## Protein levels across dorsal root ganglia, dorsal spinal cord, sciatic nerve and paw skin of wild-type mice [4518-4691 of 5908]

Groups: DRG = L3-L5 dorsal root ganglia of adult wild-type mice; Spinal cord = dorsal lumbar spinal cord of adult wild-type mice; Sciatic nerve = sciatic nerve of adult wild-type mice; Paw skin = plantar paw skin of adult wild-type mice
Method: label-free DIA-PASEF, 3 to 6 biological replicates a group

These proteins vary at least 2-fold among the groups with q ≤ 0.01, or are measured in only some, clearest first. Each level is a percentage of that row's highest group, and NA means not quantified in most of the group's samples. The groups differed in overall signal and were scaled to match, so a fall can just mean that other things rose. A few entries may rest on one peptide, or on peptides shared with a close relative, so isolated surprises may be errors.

Fgfr1op2 (FGFR1 oncogene partner 2 homolog): DRG = 65, Spinal cord = 100, Sciatic nerve = 79, Paw skin = 41; Cth (Cystathionine gamma-lyase): DRG = NA, Spinal cord = 36, Sciatic nerve = NA, Paw skin = 100; Sft2d2 (Vesicle transport protein SFT2B): DRG = 36, Spinal cord = 50, Sciatic nerve = 100, Paw skin = NA; Ppib (Peptidyl-prolyl cis-trans isomerase B): DRG = 89, Spinal cord = 42, Sciatic nerve = 59, Paw skin = 100; Hkdc1 (Hexokinase HKDC1): DRG = 100, Spinal cord = NA, Sciatic nerve = NA, Paw skin = 24; Il16 (Pro-interleukin-16): DRG = 42, Spinal cord = NA, Sciatic nerve = 100, Paw skin = 56; Cbln2 (Cerebellin-2): DRG = 34, Spinal cord = 100, Sciatic nerve = NA, Paw skin = NA; Homer1 (Homer protein homolog 1): DRG = 33, Spinal cord = 100, Sciatic nerve = 33, Paw skin = NA; Tmem47 (Transmembrane protein 47): DRG = 31, Spinal cord = 100, Sciatic nerve = NA, Paw skin = NA; Fbxo6 (F-box only protein 6): DRG = 45, Spinal cord = 63, Sciatic nerve = 100, Paw skin = 53; Ampd3 (AMP deaminase 3): DRG = 66, Spinal cord = 100, Sciatic nerve = 55, Paw skin = 45; B3galt6 (Beta-1,3-galactosyltransferase 6): DRG = 100, Spinal cord = 36, Sciatic nerve = NA, Paw skin = NA; Ppp4r3a (Serine/threonine-protein phosphatase 4 regulatory subunit 3A): DRG = 73, Spinal cord = 46, Sciatic nerve = 44, Paw skin = 100.
Cfap20 (Cilia- and flagella-associated protein 20): DRG = 66, Spinal cord = 39, Sciatic nerve = 67, Paw skin = 100; Lyz2 (Lysozyme C-2): DRG = 16, Spinal cord = NA, Sciatic nerve = 100, Paw skin = 74; Ctdspl (CTD small phosphatase-like protein): DRG = 37, Spinal cord = NA, Sciatic nerve = 100, Paw skin = 47; Gramd1b (Protein Aster-B): DRG = 100, Spinal cord = 46, Sciatic nerve = NA, Paw skin = NA; Ubap1 (Ubiquitin-associated protein 1): DRG = 38, Spinal cord = 44, Sciatic nerve = 95, Paw skin = 100; Hip1r (Huntingtin-interacting protein 1-related protein): DRG = 47, Spinal cord = 63, Sciatic nerve = 55, Paw skin = 100; Snx3 (Sorting nexin-3): DRG = 61, Spinal cord = 95, Sciatic nerve = 100, Paw skin = 45; Tubb6 (Tubulin beta-6 chain): DRG = 100, Spinal cord = 63, Sciatic nerve = 52, Paw skin = 47; Slc9a3r1: DRG = 100, Spinal cord = 67, Sciatic nerve = 61, Paw skin = 46; Dmac1 (Distal membrane-arm assembly complex protein 1): DRG = 60, Spinal cord = 100, Sciatic nerve = 45, Paw skin = 28; Zmym4 (Zinc finger MYM-type protein 4): DRG = 100, Spinal cord = 61, Sciatic nerve = 32, Paw skin = 54; Rnase4 (Ribonuclease 4): DRG = 32, Spinal cord = NA, Sciatic nerve = 100, Paw skin = 98; Kif21b (Kinesin-like protein KIF21B): DRG = 28, Spinal cord = 100, Sciatic nerve = NA, Paw skin = NA.
Atp5mc2 (ATP synthase F(0) complex subunit C2, mitochondrial): DRG = 32, Spinal cord = 100, Sciatic nerve = NA, Paw skin = NA; Gorab (RAB6-interacting golgin): DRG = 39, Spinal cord = 52, Sciatic nerve = 31, Paw skin = 100; Pnn (Pinin): DRG = 98, Spinal cord = 75, Sciatic nerve = 49, Paw skin = 100; Tmem263 (Transmembrane protein 263): DRG = 42, Spinal cord = 100, Sciatic nerve = 74, Paw skin = 38; Camk1/Camk1d (Calcium/calmodulin-dependent protein kinase type 1): DRG = 48, Spinal cord = 100, Sciatic nerve = 72, Paw skin = 36; Slc25a32 (Solute carrier family 25 member 32): DRG = 95, Spinal cord = 100, Sciatic nerve = 44, Paw skin = 54; Wdfy2 (WD repeat and FYVE domain-containing protein 2): DRG = 59, Spinal cord = 52, Sciatic nerve = 100, Paw skin = 49; Ralgapa1 (Ral GTPase-activating protein subunit alpha-1): DRG = 64, Spinal cord = 49, Sciatic nerve = 100, Paw skin = 55; Map3k6 (Mitogen-activated protein kinase kinase kinase 6): DRG = 31, Spinal cord = 51, Sciatic nerve = 100, Paw skin = 37; Mto1 (5-taurinomethyluridine-[tRNA] synthase subunit MTO1, mitochondrial): DRG = 47, Spinal cord = 100, Sciatic nerve = 37, Paw skin = NA; Rab9a (Ras-related protein Rab-9A): DRG = 77, Spinal cord = 68, Sciatic nerve = 47, Paw skin = 100; Prpf39 (Pre-mRNA-processing factor 39): DRG = 100, Spinal cord = 39, Sciatic nerve = 68, Paw skin = 82; Amotl1 (Angiomotin-like protein 1): DRG = 100, Spinal cord = 27, Sciatic nerve = NA, Paw skin = 65.
Abce1 (ATP-binding cassette sub-family E member 1): DRG = 63, Spinal cord = 50, Sciatic nerve = 62, Paw skin = 100; Nr2c2 (Nuclear receptor subfamily 2 group C member 2): DRG = 47, Spinal cord = 38, Sciatic nerve = 100, Paw skin = NA; Ywhaq (14-3-3 protein theta): DRG = 87, Spinal cord = 100, Sciatic nerve = 77, Paw skin = 40; Rcsd1 (CapZ-interacting protein): DRG = 82, Spinal cord = 43, Sciatic nerve = 100, Paw skin = 60; Gpc3 (Glypican-3): DRG = 37, Spinal cord = NA, Sciatic nerve = 100, Paw skin = NA; C2cd2 (C2 domain-containing protein 2): DRG = 54, Spinal cord = 94, Sciatic nerve = 100, Paw skin = 47; Egfl8 (Epidermal growth factor-like protein 8): DRG = 100, Spinal cord = NA, Sciatic nerve = 37, Paw skin = NA; Gpcpd1 (Glycerophosphocholine phosphodiesterase GPCPD1): DRG = 57, Spinal cord = 74, Sciatic nerve = 100, Paw skin = 46; Adrm1 (Proteasomal ubiquitin receptor ADRM1): DRG = 55, Spinal cord = 41, Sciatic nerve = 40, Paw skin = 100; Plgrkt (Plasminogen receptor (KT)): DRG = 43, Spinal cord = 62, Sciatic nerve = 84, Paw skin = 100; Nup88 (Nuclear pore complex protein Nup88): DRG = 80, Spinal cord = 46, Sciatic nerve = 77, Paw skin = 100; Cacna2d1 (Voltage-dependent calcium channel subunit alpha-2/delta-1): DRG = 53, Spinal cord = 100, Sciatic nerve = 73, Paw skin = 33; Srsf10 (Serine/arginine-rich splicing factor 10): DRG = 94, Spinal cord = 72, Sciatic nerve = 44, Paw skin = 100.
St13 (Hsc70-interacting protein): DRG = 100, Spinal cord = 63, Sciatic nerve = 80, Paw skin = 45; Ewsr1 (RNA-binding protein EWS): DRG = 100, Spinal cord = 43, Sciatic nerve = 48, Paw skin = 97; Gfra1 (GDNF family receptor alpha-1): DRG = 40, Spinal cord = 100, Sciatic nerve = 41, Paw skin = NA; Iqgap2 (Ras GTPase-activating-like protein IQGAP2): DRG = 100, Spinal cord = NA, Sciatic nerve = 92, Paw skin = 42; Stk32c (Serine/threonine-protein kinase 32C): DRG = 52, Spinal cord = 100, Sciatic nerve = 35, Paw skin = NA; Fhit (Bis(5'-adenosyl)-triphosphatase): DRG = 47, Spinal cord = 100, Sciatic nerve = 42, Paw skin = 48; Snx29 (Sorting nexin-29): DRG = 37, Spinal cord = 100, Sciatic nerve = NA, Paw skin = 75; Fads3 (Fatty acid desaturase 3): DRG = 100, Spinal cord = NA, Sciatic nerve = 96, Paw skin = 36; Mpst (3-mercaptopyruvate sulfurtransferase): DRG = 42, Spinal cord = 66, Sciatic nerve = 57, Paw skin = 100; Mfap5 (Microfibrillar-associated protein 5): DRG = 38, Spinal cord = NA, Sciatic nerve = 100, Paw skin = 70; Adcy5 (Adenylate cyclase type 5): DRG = 41, Spinal cord = 100, Sciatic nerve = 80, Paw skin = NA; Ppm1k (Protein phosphatase Mn(2+)-dependent 1K): DRG = 29, Spinal cord = 100, Sciatic nerve = NA, Paw skin = NA; Ppp1r10 (Serine/threonine-protein phosphatase 1 regulatory subunit 10): DRG = 65, Spinal cord = 42, Sciatic nerve = 49, Paw skin = 100.
Sf3a2 (Splicing factor 3A subunit 2): DRG = 87, Spinal cord = 66, Sciatic nerve = 43, Paw skin = 100; Cdc42ep2 (Cdc42 effector protein 2): DRG = 33, Spinal cord = 100, Sciatic nerve = 43, Paw skin = NA; Pot1 (Protection of telomeres protein 1): DRG = 27, Spinal cord = 100, Sciatic nerve = NA, Paw skin = 37; Terf2 (Telomeric repeat-binding factor 2): DRG = 50, Spinal cord = 36, Sciatic nerve = NA, Paw skin = 100; Mrpl34 (Large ribosomal subunit protein bL34m): DRG = 100, Spinal cord = 36, Sciatic nerve = NA, Paw skin = 72; Ugp2 (UTP--glucose-1-phosphate uridylyltransferase): DRG = 40, Spinal cord = 50, Sciatic nerve = 100, Paw skin = 49; Glce (D-glucuronyl C5-epimerase): DRG = 100, Spinal cord = NA, Sciatic nerve = NA, Paw skin = 35; Fam131b (Protein FAM131B): DRG = 31, Spinal cord = 100, Sciatic nerve = NA, Paw skin = NA; Tmem119 (Transmembrane protein 119): DRG = 39, Spinal cord = NA, Sciatic nerve = 100, Paw skin = NA; Pih1d1 (PIH1 domain-containing protein 1): DRG = 53, Spinal cord = 53, Sciatic nerve = 34, Paw skin = 100; Lrrc4b (Leucine-rich repeat-containing protein 4B): DRG = 43, Spinal cord = 100, Sciatic nerve = NA, Paw skin = NA; Mrpl39 (Large ribosomal subunit protein mL39): DRG = 100, Spinal cord = 99, Sciatic nerve = 48, Paw skin = 96; Snrnp40 (U5 small nuclear ribonucleoprotein 40 kDa protein): DRG = 75, Spinal cord = 47, Sciatic nerve = 45, Paw skin = 100.
Sumo3 (Small ubiquitin-related modifier 3): DRG = 54, Spinal cord = 33, Sciatic nerve = NA, Paw skin = 100; Pafah1b3 (Platelet-activating factor acetylhydrolase IB subunit alpha1): DRG = 37, Spinal cord = 100, Sciatic nerve = 65, Paw skin = 59; Lypla1 (Acyl-protein thioesterase 1): DRG = 43, Spinal cord = 100, Sciatic nerve = 97, Paw skin = 77; Akap10 (A-kinase anchor protein 10, mitochondrial): DRG = 76, Spinal cord = 100, Sciatic nerve = 66, Paw skin = 42; Mxra8 (Matrix remodeling-associated protein 8): DRG = 65, Spinal cord = NA, Sciatic nerve = 100, Paw skin = 38; Dus2 (tRNA-dihydrouridine(20) synthase [NAD(P)+]-like): DRG = 30, Spinal cord = 75, Sciatic nerve = 51, Paw skin = 100; Erap1 (Endoplasmic reticulum aminopeptidase 1): DRG = 72, Spinal cord = 48, Sciatic nerve = 100, Paw skin = 70; Tinagl1 (Tubulointerstitial nephritis antigen-like): DRG = 59, Spinal cord = 41, Sciatic nerve = 100, Paw skin = 62; Mrpl47 (Large ribosomal subunit protein uL29m): DRG = 100, Spinal cord = 99, Sciatic nerve = 40, Paw skin = 95; Ric8a (Chaperone Ric-8A): DRG = 100, Spinal cord = 60, Sciatic nerve = 93, Paw skin = 48; Cers1 (Ceramide synthase 1): DRG = 100, Spinal cord = 95, Sciatic nerve = 39, Paw skin = NA; Chp1 (Calcineurin B homologous protein 1): DRG = 49, Spinal cord = 100, Sciatic nerve = 69, Paw skin = 45; Des/Ina/Nefh/… (Desmin): DRG = 75, Spinal cord = 41, Sciatic nerve = 100, Paw skin = 39.
Hba (Hemoglobin subunit alpha): DRG = 39, Spinal cord = 36, Sciatic nerve = 100, Paw skin = 24; Acot1/Acot2 (Acyl-coenzyme A thioesterase 1): DRG = 58, Spinal cord = 46, Sciatic nerve = 100, Paw skin = 57; Mrpl14 (Large ribosomal subunit protein uL14m): DRG = 99, Spinal cord = 100, Sciatic nerve = 40, Paw skin = 78; Zdhhc8 (Palmitoyltransferase ZDHHC8): DRG = 30, Spinal cord = NA, Sciatic nerve = 100, Paw skin = NA; Rgl1 (Ral guanine nucleotide dissociation stimulator-like 1): DRG = 100, Spinal cord = 34, Sciatic nerve = NA, Paw skin = NA; Psma4 (Proteasome subunit alpha type-4): DRG = 69, Spinal cord = 73, Sciatic nerve = 48, Paw skin = 100; Slc38a2 (Sodium-coupled neutral amino acid symporter 2): DRG = 99, Spinal cord = 100, Sciatic nerve = 49, Paw skin = 37; Ubl7 (Ubiquitin-like protein 7): DRG = 77, Spinal cord = 100, Sciatic nerve = 42, Paw skin = 41; Bola3 (BolA-like protein 3): DRG = 32, Spinal cord = 100, Sciatic nerve = NA, Paw skin = NA; Pacsin2 (Protein kinase C and casein kinase substrate in neurons protein 2): DRG = 63, Spinal cord = 89, Sciatic nerve = 100, Paw skin = 49; Kif1c (Kinesin-like protein KIF1C): DRG = 41, Spinal cord = 100, Sciatic nerve = 97, Paw skin = 99; Decr2 (Peroxisomal 2,4-dienoyl-CoA reductase [(3E)-enoyl-CoA-producing]): DRG = 93, Spinal cord = 34, Sciatic nerve = 45, Paw skin = 100; Agrn (Agrin): DRG = 66, Spinal cord = 52, Sciatic nerve = 100, Paw skin = 44.
Map7d2 (MAP7 domain-containing protein 2): DRG = 90, Spinal cord = 52, Sciatic nerve = 100, Paw skin = NA; Ldb1 (LIM domain-binding protein 1): DRG = 68, Spinal cord = 30, Sciatic nerve = NA, Paw skin = 100; Tdg (G/T mismatch-specific thymine DNA glycosylase): DRG = 23, Spinal cord = NA, Sciatic nerve = NA, Paw skin = 100; Emg1 (Ribosomal RNA small subunit methyltransferase NEP1): DRG = 48, Spinal cord = 29, Sciatic nerve = NA, Paw skin = 100; Ugt8 (2-hydroxyacylsphingosine 1-beta-galactosyltransferase): DRG = 41, Spinal cord = 75, Sciatic nerve = 100, Paw skin = NA; Snrpb2 (U2 small nuclear ribonucleoprotein B''): DRG = 69, Spinal cord = 55, Sciatic nerve = 35, Paw skin = 100; Akr1b8 (Aldose reductase-related protein 2): DRG = 42, Spinal cord = 85, Sciatic nerve = 100, Paw skin = 61; Fa2h (Fatty acid 2-hydroxylase): DRG = 42, Spinal cord = 87, Sciatic nerve = 100, Paw skin = 74; Pglyrp2 (N-acetylmuramoyl-L-alanine amidase): DRG = 32, Spinal cord = NA, Sciatic nerve = 100, Paw skin = 56; Polr2e (DNA-directed RNA polymerases I, II, and III subunit RPABC1): DRG = 58, Spinal cord = 38, Sciatic nerve = 40, Paw skin = 100; Tdrkh (Tudor and KH domain-containing protein): DRG = 84, Spinal cord = 100, Sciatic nerve = 49, Paw skin = NA; Mcmbp (Mini-chromosome maintenance complex-binding protein): DRG = 39, Spinal cord = 37, Sciatic nerve = 64, Paw skin = 100; Wdr26 (WD repeat-containing protein 26): DRG = 100, Spinal cord = 66, Sciatic nerve = 49, Paw skin = 79.
Ldha (L-lactate dehydrogenase A chain): DRG = 37, Spinal cord = 35, Sciatic nerve = 84, Paw skin = 100; Pdpk1 (3-phosphoinositide-dependent protein kinase 1): DRG = 49, Spinal cord = 79, Sciatic nerve = 100, Paw skin = 64; Pcbd1 (Pterin-4-alpha-carbinolamine dehydratase): DRG = 50, Spinal cord = 88, Sciatic nerve = 100, Paw skin = NA; Dis3l2 (DIS3-like exonuclease 2): DRG = 60, Spinal cord = 64, Sciatic nerve = 47, Paw skin = 100; Snrpa (U1 small nuclear ribonucleoprotein A): DRG = 100, Spinal cord = 71, Sciatic nerve = 48, Paw skin = 80; Hgsnat (Heparan-alpha-glucosaminide N-acetyltransferase): DRG = 88, Spinal cord = 41, Sciatic nerve = 47, Paw skin = 100; Lin7a/Lin7b/Lin7c (Protein lin-7 homolog A): DRG = 38, Spinal cord = 84, Sciatic nerve = 100, Paw skin = NA; Cmtm4 (CKLF-like MARVEL transmembrane domain-containing protein 4): DRG = 38, Spinal cord = 100, Sciatic nerve = 64, Paw skin = NA; Alyref (THO complex subunit 4): DRG = 100, Spinal cord = 49, Sciatic nerve = 61, Paw skin = 91; Sh3tc2 (SH3 domain and tetratricopeptide repeat-containing protein 2): DRG = 34, Spinal cord = NA, Sciatic nerve = 100, Paw skin = NA; Mpo (Myeloperoxidase): DRG = 17, Spinal cord = NA, Sciatic nerve = NA, Paw skin = 100; Scrib (Protein scribble homolog): DRG = 49, Spinal cord = 50, Sciatic nerve = 85, Paw skin = 100; Fth1 (Ferritin heavy chain): DRG = 47, Spinal cord = 41, Sciatic nerve = 100, Paw skin = 39.
Pacsin3 (Protein kinase C and casein kinase II substrate protein 3): DRG = 39, Spinal cord = 65, Sciatic nerve = 100, Paw skin = 68; Spta1 (Spectrin alpha chain, erythrocytic 1): DRG = 100, Spinal cord = 27, Sciatic nerve = 90, Paw skin = 53; Hdhd3 (Haloacid dehalogenase-like hydrolase domain-containing protein 3): DRG = 37, Spinal cord = 100, Sciatic nerve = 48, Paw skin = 42; Agfg1 (Arf-GAP domain and FG repeat-containing protein 1): DRG = 75, Spinal cord = 100, Sciatic nerve = 72, Paw skin = 49; P3h3 (Prolyl 3-hydroxylase 3): DRG = 32, Spinal cord = NA, Sciatic nerve = 79, Paw skin = 100; Pdcd6 (Programmed cell death protein 6): DRG = 50, Spinal cord = 94, Sciatic nerve = 100, Paw skin = 61; Znf219 (Zinc finger protein 219): DRG = 28, Spinal cord = NA, Sciatic nerve = NA, Paw skin = 100; Pym1 (Partner of Y14 and mago): DRG = 76, Spinal cord = 49, Sciatic nerve = 43, Paw skin = 100; Lnpk (Endoplasmic reticulum junction formation protein lunapark): DRG = 100, Spinal cord = 57, Sciatic nerve = 60, Paw skin = 47; Tspan6 (Tetraspanin-6): DRG = 38, Spinal cord = 100, Sciatic nerve = 94, Paw skin = NA; Antkmt (Adenine nucleotide translocase lysine N-methyltransferase): DRG = 100, Spinal cord = 61, Sciatic nerve = NA, Paw skin = 33; Sfxn1 (Sideroflexin-1): DRG = 52, Spinal cord = 100, Sciatic nerve = 57, Paw skin = 46; Scd1 (Acyl-CoA desaturase 1): DRG = 100, Spinal cord = 55, Sciatic nerve = 36, Paw skin = 39.
Arih1 (E3 ubiquitin-protein ligase ARIH1): DRG = 51, Spinal cord = 46, Sciatic nerve = 88, Paw skin = 100; Casp3 (Caspase-3): DRG = 40, Spinal cord = 58, Sciatic nerve = 54, Paw skin = 100; Rae1 (mRNA export factor): DRG = 71, Spinal cord = 46, Sciatic nerve = 73, Paw skin = 100; Clstn3 (Calsyntenin-3): DRG = 50, Spinal cord = 100, Sciatic nerve = 38, Paw skin = NA; Ogfr (Opioid growth factor receptor): DRG = 69, Spinal cord = 40, Sciatic nerve = 97, Paw skin = 100; Mccc1 (Methylcrotonoyl-CoA carboxylase subunit alpha, mitochondrial): DRG = 46, Spinal cord = 63, Sciatic nerve = 75, Paw skin = 100; Ncbp3 (Nuclear cap-binding protein subunit 3): DRG = 51, Spinal cord = 46, Sciatic nerve = 40, Paw skin = 100; Tcaf1 (TRPM8 channel-associated factor 1): DRG = 100, Spinal cord = 45, Sciatic nerve = NA, Paw skin = NA; Jpt2 (Jupiter microtubule associated homolog 2): DRG = 38, Spinal cord = 72, Sciatic nerve = 42, Paw skin = 100; Grid1 (Glutamate receptor ionotropic, delta-1): DRG = 100, Spinal cord = 41, Sciatic nerve = NA, Paw skin = NA; Map2k3/Map2k6 (Dual specificity mitogen-activated protein kinase kinase 3): DRG = 50, Spinal cord = 52, Sciatic nerve = 100, Paw skin = 98; Prrc2a (Protein PRRC2A): DRG = 85, Spinal cord = 47, Sciatic nerve = 57, Paw skin = 100; Fibp (Acidic fibroblast growth factor intracellular-binding protein): DRG = 63, Spinal cord = 100, Sciatic nerve = 49, Paw skin = 56.
Atrn (Attractin): DRG = 72, Spinal cord = 100, Sciatic nerve = 40, Paw skin = NA; Hm13 (Signal peptide peptidase): DRG = 100, Spinal cord = 45, Sciatic nerve = 54, Paw skin = 98; Fitm2 (Acyl-coenzyme A diphosphatase FITM2): DRG = 79, Spinal cord = 58, Sciatic nerve = 37, Paw skin = 100; Eif3g (Eukaryotic translation initiation factor 3 subunit G): DRG = 100, Spinal cord = 43, Sciatic nerve = 55, Paw skin = 67; Pabpn1 (Polyadenylate-binding protein 2): DRG = 100, Spinal cord = 48, Sciatic nerve = 43, Paw skin = 88; Bag1 (BAG family molecular chaperone regulator 1): DRG = 48, Spinal cord = 61, Sciatic nerve = 93, Paw skin = 100; Chdh (Choline dehydrogenase, mitochondrial): DRG = 50, Spinal cord = 89, Sciatic nerve = 69, Paw skin = 100; Eogt (EGF domain-specific O-linked N-acetylglucosamine transferase): DRG = 100, Spinal cord = 46, Sciatic nerve = 80, Paw skin = 59; Tdrd7 (Tudor domain-containing protein 7): DRG = 49, Spinal cord = 100, Sciatic nerve = 68, Paw skin = NA; Ccdc80 (Coiled-coil domain-containing protein 80): DRG = NA, Spinal cord = NA, Sciatic nerve = 28, Paw skin = 100; Extl2 (Exostosin-like 2): DRG = 36, Spinal cord = 100, Sciatic nerve = NA, Paw skin = NA; Nyap1 (Neuronal tyrosine-phosphorylated phosphoinositide-3-kinase adapter 1): DRG = 35, Spinal cord = 100, Sciatic nerve = 43, Paw skin = NA; Nup43 (Nucleoporin Nup43): DRG = 56, Spinal cord = 42, Sciatic nerve = 53, Paw skin = 100.
Mettl26 (Methyltransferase-like 26): DRG = 46, Spinal cord = 100, Sciatic nerve = 69, Paw skin = NA; Rfc1 (Replication factor C subunit 1): DRG = 47, Spinal cord = 43, Sciatic nerve = 36, Paw skin = 100; Mau2 (MAU2 chromatid cohesion factor homolog): DRG = 46, Spinal cord = 31, Sciatic nerve = NA, Paw skin = 100; Sorbs2 (Sorbin and SH3 domain-containing protein 2): DRG = 63, Spinal cord = 46, Sciatic nerve = 100, Paw skin = 72; Acbd6 (Acyl-CoA-binding domain-containing protein 6): DRG = 49, Spinal cord = 100, Sciatic nerve = 57, Paw skin = 50.